Extracellular vesicle proteome of human ASC52telo mesenchymal stem cells: wild type, non-targeting CRISPR activation and TSG-6 activation

Extracellular vesicles were pelleted by ultracentrifugation from 48-hour serum-free conditioned medium of ASC52telo cells, an hTERT-immortalized human adipose-derived mesenchymal stem cell line. Cells were left unmodified, or transduced with a dCas9-based synergistic activation mediator (SAM) lentiviral system carrying either a non-targeting guide or a guide that switches on the endogenous TNFAIP6 gene. TNFAIP6 encodes TSG-6, a secreted hyaluronan-binding protein with anti-inflammatory activity that is thought to contribute to the therapeutic effects of mesenchymal stem cells. The non-targeting group separates effects of the activator machinery itself from those of turning on TSG-6.

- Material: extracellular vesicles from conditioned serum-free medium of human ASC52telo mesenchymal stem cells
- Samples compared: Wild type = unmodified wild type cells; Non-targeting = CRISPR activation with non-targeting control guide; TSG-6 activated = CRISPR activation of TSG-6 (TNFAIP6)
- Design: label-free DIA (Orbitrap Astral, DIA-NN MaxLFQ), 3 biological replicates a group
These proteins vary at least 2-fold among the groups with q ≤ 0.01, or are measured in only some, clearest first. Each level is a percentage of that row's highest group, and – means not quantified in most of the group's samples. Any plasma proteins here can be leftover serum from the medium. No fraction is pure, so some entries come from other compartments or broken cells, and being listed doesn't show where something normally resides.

gene,protein_id,name,Wild type,Non-targeting,TSG-6 activated
TNFAIP6,P98066,Tumor necrosis factor-inducible gene 6 protein,2,1,100
EDIL3,O43854,EGF-like repeat and discoidin I-like domain-containing protein 3,100,<1,<1
COCH,O43405,Cochlin,3,84,100
SFRP1,Q8N474,Secreted frizzled-related protein 1,100,2,–
HAPLN1,P10915,Hyaluronan and proteoglycan link protein 1,100,3,2
LAMA1,P25391,Laminin subunit alpha-1,100,8,11
RELN,P78509,Reelin,6,70,100
CST6,Q15828,Cystatin-M,9,35,100
TFPI2,P48307,Tissue factor pathway inhibitor 2,100,18,11
PLAU,P00749,Urokinase-type plasminogen activator,100,19,16
CILP,O75339,Cartilage intermediate layer protein 1,13,52,100
NDNF,Q8TB73,Protein NDNF,16,68,100
F10,P00742,Coagulation factor X,14,93,100
PDHB,P11177,"Pyruvate dehydrogenase E1 component subunit beta, mitochondrial",23,87,100
PSG3/PSG8/PSG1/…,Q16557,Pregnancy-specific beta-1-glycoprotein 3,16,40,100
PLSCR1,O15162,Phospholipid scramblase 1,100,19,24
PDHA1,P08559,"Pyruvate dehydrogenase E1 component subunit alpha, somatic form, mitochondrial",24,100,77
SPON2,Q9BUD6,Spondin-2,18,100,87
GFRA1,P56159,GDNF family receptor alpha-1,100,21,–
IGFBP5,P24593,Insulin-like growth factor-binding protein 5,24,100,93
COL8A1,P27658,Collagen alpha-1(VIII) chain,27,90,100
NONO,Q15233,Non-POU domain-containing octamer-binding protein,100,41,26
IGF2,P01344,Insulin-like growth factor 2,27,76,100
PSG6/PSG4/PSG9,Q00889,Pregnancy-specific beta-1-glycoprotein 6,27,100,100
ME1,P48163,NADP-dependent malic enzyme,29,100,89
KAZALD1,Q96I82,Kazal-type serine protease inhibitor domain-containing protein 1,26,56,100
CCBE1,Q6UXH8,Collagen and calcium-binding EGF domain-containing protein 1,100,31,26
ASPN,Q9BXN1,Asporin,30,94,100
MELTF,P08582,Melanotransferrin,32,70,100
XXYLT1,Q8NBI6,Xyloside xylosyltransferase 1,36,100,96
APLP1,P51693,Amyloid beta precursor like protein 1,38,84,100

TSG-6 (TNFAIP6) is barely detectable in vesicles from unmodified and non-targeting cells, but is strongly enriched in those from the TSG-6-activated cells. A separate set of secreted and matrix proteins, including EDIL3, SFRP1, HAPLN1 and LAMA1, is highest in wild-type vesicles and much lower in both CRISPR-transduced groups, pointing to effects of the lentiviral activator system that do not depend on the guide. Ultracentrifugation pellets also carry co-isolated secreted and extracellular matrix proteins, so not every protein listed is necessarily vesicle cargo.